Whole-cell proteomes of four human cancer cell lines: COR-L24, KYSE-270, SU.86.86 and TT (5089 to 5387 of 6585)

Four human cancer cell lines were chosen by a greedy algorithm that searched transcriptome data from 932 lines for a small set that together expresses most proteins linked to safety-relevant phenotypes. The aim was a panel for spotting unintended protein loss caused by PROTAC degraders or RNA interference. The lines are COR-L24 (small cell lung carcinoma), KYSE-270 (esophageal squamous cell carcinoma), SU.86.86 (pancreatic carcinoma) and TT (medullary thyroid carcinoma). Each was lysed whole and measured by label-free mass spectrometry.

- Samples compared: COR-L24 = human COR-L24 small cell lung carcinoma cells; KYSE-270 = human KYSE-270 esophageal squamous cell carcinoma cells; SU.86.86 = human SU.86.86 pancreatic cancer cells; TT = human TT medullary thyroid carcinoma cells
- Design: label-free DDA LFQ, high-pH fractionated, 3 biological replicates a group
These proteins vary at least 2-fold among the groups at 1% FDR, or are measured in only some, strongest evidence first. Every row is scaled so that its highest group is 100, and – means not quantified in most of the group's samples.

symbol	name	COR-L24	KYSE-270	SU.86.86	TT
TSPAN7	Tetraspanin-7	25	–	–	100
TLN1	Talin-1	100	48	50	54
CLSTN3	Calsyntenin-3	100	–	34	61
C15orf40	UPF0235 protein C15orf40	100	42	30	33
RTCA	RNA 3'-terminal phosphate cyclase	100	42	51	54
PAFAH2	Platelet-activating factor acetylhydrolase 2, cytoplasmic	22	26	47	100
ZNF609	Zinc finger protein 609	34	90	86	100
PSME3IP1	PSME3-interacting protein	38	45	100	63
NLRX1	NLR family member X1	24	36	100	100
CHORDC1	Cysteine and histidine-rich domain-containing protein 1	41	68	100	56
LINGO1	Leucine-rich repeat and immunoglobulin-like domain-containing nogo receptor-interacting protein 1	100	–	–	25
MOV10	Helicase MOV-10	51	100	88	50
PHF20	PHD finger protein 20	88	100	22	–
CRTAC1	Cartilage acidic protein 1	100	19	–	68
RPP14	Ribonuclease P protein subunit p14	100	66	46	30
COPS4	COP9 signalosome complex subunit 4	56	43	70	100
UBXN7	UBX domain-containing protein 7	100	96	67	43
TK1	Thymidine kinase, cytosolic	92	100	61	43
NARF	Nuclear prelamin A recognition factor	100	24	–	–
SF3A2	Splicing factor 3A subunit 2	57	100	46	36
MLLT6	Protein AF-17	100	24	–	–
GATAD1	GATA zinc finger domain-containing protein 1	50	50	100	27
TSC22D2	TSC22 domain family protein 2	100	57	25	15
PPHLN1	Periphilin-1	39	100	56	50
PARP12	Protein mono-ADP-ribosyltransferase PARP12	38	100	86	70
TFG	Protein TFG	100	37	62	57
LYPLA2	Acyl-protein thioesterase 2	59	45	32	100
IDH2	Isocitrate dehydrogenase [NADP], mitochondrial	100	68	43	85
ACOT7	Cytosolic acyl coenzyme A thioester hydrolase	56	60	47	100
IL17RA	Interleukin-17 receptor A	33	100	–	–
MFAP1	Microfibrillar-associated protein 1	45	100	80	60
SH3GLB1	Endophilin-B1	100	39	40	66
EARS2	Nondiscriminating glutamyl-tRNA synthetase EARS2, mitochondrial	40	51	100	88
SLC30A1	Proton-coupled zinc antiporter SLC30A1	100	37	67	36
FLYWCH2	FLYWCH family member 2	43	35	34	100
ANKRD52	Serine/threonine-protein phosphatase 6 regulatory ankyrin repeat subunit C	64	100	44	25
PHB1	Prohibitin 1	46	77	100	97
DARS2	Aspartate--tRNA ligase, mitochondrial	42	100	81	55
MORF4L2	Mortality factor 4-like protein 2	61	100	71	42
ELAPOR2	Endosome/lysosome-associated apoptosis and autophagy regulator family member 2	100	–	–	35
MPV17L2	Mpv17-like protein 2	20	45	100	15
RPL18	Large ribosomal subunit protein eL18	38	42	100	34
NME6	Nucleoside diphosphate kinase 6	32	98	100	39
XPNPEP3	Xaa-Pro aminopeptidase 3	51	100	88	44
HSPA9	Stress-70 protein, mitochondrial	48	88	100	70
CHCHD5	Coiled-coil-helix-coiled-coil-helix domain-containing protein 5	–	100	100	28
MAU2	MAU2 chromatid cohesion factor homolog	64	100	45	34
BRF1	Transcription factor IIIB 90 kDa subunit	78	100	30	38
ARID2	AT-rich interactive domain-containing protein 2	88	100	46	93
SMG9	Nonsense-mediated mRNA decay factor SMG9	100	47	40	62
IGFBPL1	Insulin-like growth factor-binding protein-like 1	100	18	–	–
MTFMT	Methionyl-tRNA formyltransferase, mitochondrial	18	100	27	30
PATL1	Protein PAT1 homolog 1	100	45	50	64
ATF6	Cyclic AMP-dependent transcription factor ATF-6 alpha	24	100	30	66
ERGIC2	Endoplasmic reticulum-Golgi intermediate compartment protein 2	30	49	100	43
CNTNAP1	Contactin-associated protein 1	–	100	–	28
XAB2	Pre-mRNA-splicing factor SYF1	57	100	64	45
ARG1	Arginase-1	–	20	100	–
ANAPC1	Anaphase-promoting complex subunit 1	53	100	93	46
CDYL	Chromodomain Y-like protein	100	42	34	51
RAE1	mRNA export factor RAE1	64	100	91	42
CAMSAP3	Calmodulin-regulated spectrin-associated protein 3	100	47	21	73
GAR1	H/ACA ribonucleoprotein complex subunit 1	40	100	60	50
KCTD10	BTB/POZ domain-containing adapter for CUL3-mediated RhoA degradation protein 3	48	100	32	97
BCAS2	Pre-mRNA-splicing factor SPF27	44	100	92	41
GGA2	ADP-ribosylation factor-binding protein GGA2	29	100	53	68
HS2ST1	Heparan sulfate 2-O-sulfotransferase 1	69	38	100	49
ELP5	Elongator complex protein 5	100	29	–	–
QRSL1	Glutamyl-tRNA(Gln) amidotransferase subunit A, mitochondrial	39	69	100	66
NDUFS5	NADH dehydrogenase [ubiquinone] iron-sulfur protein 5	34	100	50	64
SDHD	Succinate dehydrogenase [ubiquinone] cytochrome b small subunit, mitochondrial	32	78	100	92
ESPL1	Separin	100	30	16	29
MTX3	Metaxin-3	38	–	100	61
PPIL3	Peptidyl-prolyl cis-trans isomerase-like 3	35	42	37	100
CDC42BPG	Serine/threonine-protein kinase MRCK gamma	43	30	65	100
FDX1	Adrenodoxin, mitochondrial	35	100	61	83
PYM1	Partner of Y14 and mago	66	42	55	100
SNRPD2	Small nuclear ribonucleoprotein Sm D2	62	100	51	39
HARS1	Histidine--tRNA ligase, cytoplasmic	100	47	64	93
TRAPPC6B	Trafficking protein particle complex subunit 6B	100	41	55	92
ARFRP1	ADP-ribosylation factor-related protein 1	100	68	74	30
PTP4A1	Protein tyrosine phosphatase type IVA 1	39	30	100	35
AMZ2	Archaemetzincin-2	100	34	33	16
ATP11B	Phospholipid-transporting ATPase IF	100	40	65	–
CHPF	Chondroitin sulfate synthase 2	72	35	56	100
WDR24	GATOR2 complex protein WDR24	20	30	40	100
TAOK1	Serine/threonine-protein kinase TAO1	92	42	67	100
MIB1	E3 ubiquitin-protein ligase MIB1	100	55	89	35
SMG5	Nonsense-mediated mRNA decay factor SMG5	100	49	32	78
TMEM143	Transmembrane protein 143	23	100	–	–
TRAPPC4	Trafficking protein particle complex subunit 4	100	54	40	88
EIF3M	Eukaryotic translation initiation factor 3 subunit M	100	71	84	40
CES2	Cocaine esterase	100	36	–	80
ERP29	Endoplasmic reticulum resident protein 29	91	42	42	100
TMSB4X	Thymosin beta-4	42	90	60	100
RPS3A	Small ribosomal subunit protein eS1	44	85	100	68
FEN1	Flap endonuclease 1	100	52	60	50
P3H1	Prolyl 3-hydroxylase 1	48	100	46	55
VSTM2L	V-set and transmembrane domain-containing protein 2-like protein	60	–	100	32
SGO2	Shugoshin 2	100	62	70	27
SPATA33	Spermatogenesis-associated protein 33	100	43	–	23
CANT1	Soluble calcium-activated nucleotidase 1	55	45	100	96
PCDHA2	Protocadherin alpha-2	100	–	–	22
MARCKS	Myristoylated alanine-rich C-kinase substrate	46	100	76	90
GTF2IRD1	General transcription factor II-I repeat domain-containing protein 1	100	18	21	34
ZBTB10	Zinc finger and BTB domain-containing protein 10	23	100	43	66
KLF16	Krueppel-like factor 16	42	100	97	37
USE1	Vesicle transport protein USE1	42	44	72	100
LRCH1	Leucine-rich repeat and calponin homology domain-containing protein 1	36	83	55	100
TMEM237	Transmembrane protein 237	57	100	74	33
RTL8A	Retrotransposon Gag-like protein 8A	100	30	–	–
ZNF292	Zinc finger protein 292	100	62	44	33
NUDT11/NUDT10	Diphosphoinositol polyphosphate phosphohydrolase 3-beta	77	100	31	40
CCDC127	Coiled-coil domain-containing protein 127	36	80	39	100
NCBP2AS2	Protein NCBP2AS2	31	89	43	100
RBMXL1	RNA binding motif protein, X-linked-like-1	44	100	44	28
NSL1	Kinetochore-associated protein NSL1 homolog	52	100	39	36
MALSU1	Mitochondrial assembly of ribosomal large subunit protein 1	27	43	66	100
RABGGTB	Geranylgeranyl transferase type-2 subunit beta	100	59	38	57
ARF1/ARF3	ADP-ribosylation factor 1	86	37	57	100
BICD1	Protein bicaudal D homolog 1	100	68	42	34
RFC3	Replication factor C subunit 3	53	100	69	42
MYO5C	Unconventional myosin-Vc	29	38	100	67
RNF149	E3 ubiquitin-protein ligase RNF149	100	33	73	–
NMI	N-myc-interactor	31	32	100	56
POTEE/POTEF	POTE ankyrin domain family member E	43	100	61	29
TXNIP	Thioredoxin-interacting protein	–	100	23	23
ZNF787	Zinc finger protein 787	31	81	76	100
TEPSIN	AP-4 complex accessory subunit Tepsin	32	100	–	61
FLOT1	Flotillin-1	51	50	100	93
TACC3	Transforming acidic coiled-coil-containing protein 3	53	35	100	37
GTF2F1	General transcription factor IIF subunit 1	50	100	87	48
NUP37	Nucleoporin Nup37	48	100	69	42
PPA2	Inorganic pyrophosphatase 2, mitochondrial	43	47	100	62
TMEM63B	Mechanosensitive cation channel TMEM63B	100	64	25	90
PPP1R13L	RelA-associated inhibitor	64	100	37	–
GRHPR	Glyoxylate reductase/hydroxypyruvate reductase	100	43	65	98
TAF11	Transcription initiation factor TFIID subunit 11	100	24	–	23
TCP1	T-complex protein 1 subunit alpha	100	64	46	51
RABL3	Rab-like protein 3	100	60	60	36
NETO2	Neuropilin and tolloid-like protein 2	100	–	50	16
TAF5L	TAF5-like RNA polymerase II p300/CBP-associated factor-associated factor 65 kDa subunit 5L	30	49	100	20
TDP1	Tyrosyl-DNA phosphodiesterase 1	79	100	67	28
COX10	Protoheme IX farnesyltransferase, mitochondrial	–	26	100	55
RPL27A	Large ribosomal subunit protein uL15	48	69	100	67
KDM1B	Lysine-specific histone demethylase 2	97	100	37	54
BUB1B	Mitotic checkpoint serine/threonine-protein kinase BUB1 beta	100	91	28	60
CHMP6	Charged multivesicular body protein 6	43	55	49	100
YTHDF1	YTH domain-containing family protein 1	100	41	76	58
NOP56	Nucleolar protein 56	46	100	86	47
MRPL2	Large ribosomal subunit protein uL2m	40	99	100	100
RFK	Riboflavin kinase	39	57	37	100
MRPL41	Large ribosomal subunit protein mL41	39	99	87	100
METTL15	12S rRNA N(4)-cytidine methyltransferase METTL15	36	100	93	79
KBTBD2	Kelch repeat and BTB domain-containing protein 2	93	30	38	100
TRMT61A	tRNA (adenine(58)-N(1))-methyltransferase catalytic subunit TRMT61A	95	63	100	38
FOCAD	Focadhesin	69	38	–	100
DLD	Dihydrolipoyl dehydrogenase, mitochondrial	45	74	100	77
FAR2	Fatty acyl-CoA reductase 2	–	35	100	–
MIGA1	Mitoguardin 1	–	100	51	36
RTN4IP1	NAD(P)H oxidoreductase RTN4IP1, mitochondrial	40	60	100	56
TMEM161A	Transmembrane protein 161A	32	100	24	30
PPP1R14A	Protein phosphatase 1 regulatory subunit 14A	26	100	–	–
POLA1	DNA polymerase alpha catalytic subunit	76	100	42	41
THBS3	Thrombospondin-3	100	–	–	43
ZCCHC8	Zinc finger CCHC domain-containing protein 8	85	100	63	47
HNRNPL	Heterogeneous nuclear ribonucleoprotein L	46	65	100	71
SAR1B	Small COPII coat GTPase SAR1B	73	41	34	100
CASP6	Caspase-6	100	55	35	47
TCF25	Ribosome quality control complex subunit TCF25	46	30	57	100
RPL10	Large ribosomal subunit protein uL16	100	75	94	32
AMER3	APC membrane recruitment protein 3	26	–	–	100
MTA1	Metastasis-associated protein MTA1	92	82	100	47
RAD9A	Cell cycle checkpoint control protein RAD9A	63	20	31	100
RICTOR	Rapamycin-insensitive companion of mTOR	100	65	31	87
INTS2	Integrator complex subunit 2	64	100	63	36
HMGN3	High mobility group nucleosome-binding domain-containing protein 3	100	25	–	–
TBCC	Tubulin-specific chaperone C	84	51	39	100
SPART	Spartin	48	100	63	37
FZR1	Fizzy-related protein homolog	49	64	100	26
KMT2A	Histone-lysine N-methyltransferase 2A	61	74	100	45
PIK3C2A	Phosphatidylinositol 4-phosphate 3-kinase C2 domain-containing subunit alpha	66	73	100	48
TYK2	Non-receptor tyrosine-protein kinase TYK2	100	73	–	27
MYL6B	Myosin light chain 6B	68	35	56	100
NCOA2	Nuclear receptor coactivator 2	100	68	40	88
RPS19	Small ribosomal subunit protein eS19	56	61	100	44
FMN1	Formin-1	100	–	25	–
PLA2G12A	Group XIIA secretory phospholipase A2	–	32	100	80
DHX8	ATP-dependent RNA helicase DHX8	69	100	51	45
CLCN5	H(+)/Cl(-) exchange transporter 5	100	46	23	34
BCAR1	Breast cancer anti-estrogen resistance protein 1	46	55	100	34
USP24	Ubiquitin carboxyl-terminal hydrolase 24	70	100	49	56
SAMD1	Sterile alpha motif domain-containing protein 1	66	100	43	83
NRSN1	Neurensin-1	100	–	–	23
TMEM164	Transmembrane protein 164	100	75	30	51
SMARCA4	SWI/SNF-related matrix-associated actin-dependent regulator of chromatin subfamily A member 4	49	100	85	99
CHAMP1	Chromosome alignment-maintaining phosphoprotein 1	47	70	61	100
RPL37A	Large ribosomal subunit protein eL43	47	72	100	39
SHISA2	Protein shisa-2 homolog	–	30	100	–
RANBP9	Ran-binding protein 9	100	40	52	64
GCAT	2-amino-3-ketobutyrate coenzyme A ligase, mitochondrial	100	26	24	37
ATP6V0A1	V-type proton ATPase 116 kDa subunit a 1	100	45	55	45
HELLS	Lymphoid-specific helicase	87	93	100	41
SEPHS1	Selenide, water dikinase 1	100	33	58	69
LSM2	U6 snRNA-associated Sm-like protein LSm2	100	46	35	39
HDHD3	Haloacid dehalogenase-like hydrolase domain-containing protein 3	43	100	73	89
MTO1	5-taurinomethyluridine-[tRNA] synthase subunit MTO1, mitochondrial	49	100	70	22
STAT5B	Signal transducer and activator of transcription 5B	100	90	38	99
SMC6	Structural maintenance of chromosomes protein 6	56	100	59	43
HCFC2	Host cell factor 2	47	31	51	100
RD3	Protein RD3	38	100	35	87
FANCL	E3 ubiquitin-protein ligase FANCL	80	100	–	32
PGM2	Phosphopentomutase	97	46	90	100
VPS29	Vacuolar protein sorting-associated protein 29	43	45	42	100
GSTP1	Glutathione S-transferase P	64	93	100	40
C5orf22	UPF0489 protein C5orf22	59	100	49	40
PTBP2	Polypyrimidine tract-binding protein 2	–	100	39	78
APIP	Methylthioribulose-1-phosphate dehydratase	60	34	51	100
DBNL	Drebrin-like protein	61	41	44	100
SNU13	NHP2-like protein 1	50	83	100	48
XRCC6	X-ray repair cross-complementing protein 6	100	60	81	50
RNF114	E3 ubiquitin-protein ligase RNF114	77	95	100	41
PPP2R5E	Serine/threonine-protein phosphatase 2A 56 kDa regulatory subunit epsilon isoform	100	53	42	75
GRAMD2B	GRAM domain-containing protein 2B	17	31	100	37
GTF3C4	General transcription factor 3C polypeptide 4	58	100	74	45
VKORC1L1	Vitamin K epoxide reductase complex subunit 1-like protein 1	65	40	100	39
NIPSNAP2	Protein NipSnap homolog 2	41	53	68	100
DR1	Protein Dr1	100	77	73	41
HOXB9	Homeobox protein Hox-B9	–	26	100	–
TMEM87A	Transmembrane protein 87A	46	45	96	100
ZFP64	Zinc finger protein 64	36	100	65	–
FAM162A	Protein FAM162A	51	100	52	43
MAT2A	S-adenosylmethionine synthase isoform type-2	44	100	53	46
DNAJC7	DnaJ homolog subfamily C member 7	81	80	100	47
MAPK6	Mitogen-activated protein kinase 6	100	–	–	21
DNAAF5	Dynein axonemal assembly factor 5	100	96	54	44
SEC22B	Vesicle-trafficking protein SEC22b	100	66	97	47
CCNYL1	Cyclin-Y-like protein 1	41	45	100	33
SNAP29	Synaptosomal-associated protein 29	100	42	36	62
NDUFB10	NADH dehydrogenase [ubiquinone] 1 beta subcomplex subunit 10	32	82	56	100
RAB6A	Ras-related protein Rab-6A	100	49	86	96
EHD3	EH domain-containing protein 3	24	34	78	100
C6orf47	Uncharacterized protein C6orf47	42	36	86	100
CMC1	COX assembly mitochondrial protein homolog	27	100	49	72
INTS5	Integrator complex subunit 5	54	100	60	37
ARPC3	Actin-related protein 2/3 complex subunit 3	45	42	81	100
NDUFAF1	Complex I intermediate-associated protein 30, mitochondrial	37	42	40	100
EIF2S2	Eukaryotic translation initiation factor 2 subunit 2	74	55	100	49
TOMM7	Mitochondrial import receptor subunit TOM7 homolog	22	91	100	39
MB21D2	Nucleotidyltransferase MB21D2	100	35	48	49
ITGB4	Integrin beta-4	–	100	47	–
C17orf75	Protein Njmu-R1	68	38	43	100
SH3BP4	SH3 domain-binding protein 4	51	78	100	43
POLR2M	DNA-directed RNA polymerase II subunit GRINL1A	–	29	–	100
CC2D1B	Coiled-coil and C2 domain-containing protein 1B	100	43	96	32
TRIM41	E3 ubiquitin-protein ligase TRIM41	–	100	26	29
B4GALT4	Beta-1,4-galactosyltransferase 4	100	49	31	73
MGAT4A	Alpha-1,3-mannosyl-glycoprotein 4-beta-N-acetylglucosaminyltransferase A	78	25	39	100
MAOA	Amine oxidase [flavin-containing] A	–	43	100	82
CTR9	RNA polymerase-associated protein CTR9 homolog	49	100	99	64
NSD3	Histone-lysine N-methyltransferase NSD3	100	67	48	40
YTHDF3	YTH domain-containing family protein 3	45	57	84	100
SPC24	Kinetochore protein Spc24	100	38	29	32
IFT20	Intraflagellar transport protein 20 homolog	100	68	87	32
PCYOX1L	Prenylcysteine oxidase 1-like	100	43	45	54
TBC1D2B	TBC1 domain family member 2B	100	24	23	21
NDUFS7	NADH dehydrogenase [ubiquinone] iron-sulfur protein 7, mitochondrial	41	75	52	100
GTF2H3	General transcription factor IIH subunit 3	41	83	100	46
ATF3	Cyclic AMP-dependent transcription factor ATF-3	26	100	–	–
CHMP1B	Charged multivesicular body protein 1b	51	74	40	100
RABGAP1L	Rab GTPase-activating protein 1-like	100	28	35	50
PYCR1	Pyrroline-5-carboxylate reductase 1, mitochondrial	88	100	96	45
GSPT1	Eukaryotic peptide chain release factor GTP-binding subunit ERF3A	57	54	46	100
SNRPE	Small nuclear ribonucleoprotein E	100	66	63	33
TOMM70	Mitochondrial import receptor subunit TOM70	44	100	91	81
CENPB	Major centromere autoantigen B	47	69	46	100
TUBA1C	Tubulin alpha-1C chain	31	42	29	100
MRPL39	Large ribosomal subunit protein mL39	46	89	94	100
ZNF629	Zinc finger protein 629	35	100	78	93
RAPGEF6	Rap guanine nucleotide exchange factor 6	43	100	31	60
SNRPA1	U2 small nuclear ribonucleoprotein A'	64	100	86	48
ARIH2	E3 ubiquitin-protein ligase ARIH2	100	41	52	96
GPAT4	Glycerol-3-phosphate acyltransferase 4	89	100	65	35
GOLPH3	Golgi phosphoprotein 3	100	33	42	45
MTX2	Metaxin-2	47	44	100	89
CNOT4	CCR4-NOT transcription complex subunit 4	100	22	23	89
C1orf52	UPF0690 protein C1orf52	35	100	51	–
SCAMP2	Secretory carrier-associated membrane protein 2	83	48	100	56
NDUFA2	NADH dehydrogenase [ubiquinone] 1 alpha subcomplex subunit 2	35	87	100	64
PNPO	Pyridoxine-5'-phosphate oxidase	42	100	45	87
NCLN	BOS complex subunit NCLN	45	93	100	89
RPL12	Large ribosomal subunit protein uL11	45	76	100	55
MIS12	Protein MIS12 homolog	100	83	49	38
ARHGEF26	Rho guanine nucleotide exchange factor 26	21	100	33	–
POLR2H	DNA-directed RNA polymerases I, II, and III subunit RPABC3	100	70	37	62
PFDN5	Prefoldin subunit 5	100	54	42	67
NPNT	Nephronectin	37	–	–	100
UBE3D	E3 ubiquitin-protein ligase E3D	100	36	22	77
APOO	MICOS complex subunit MIC26	37	61	68	100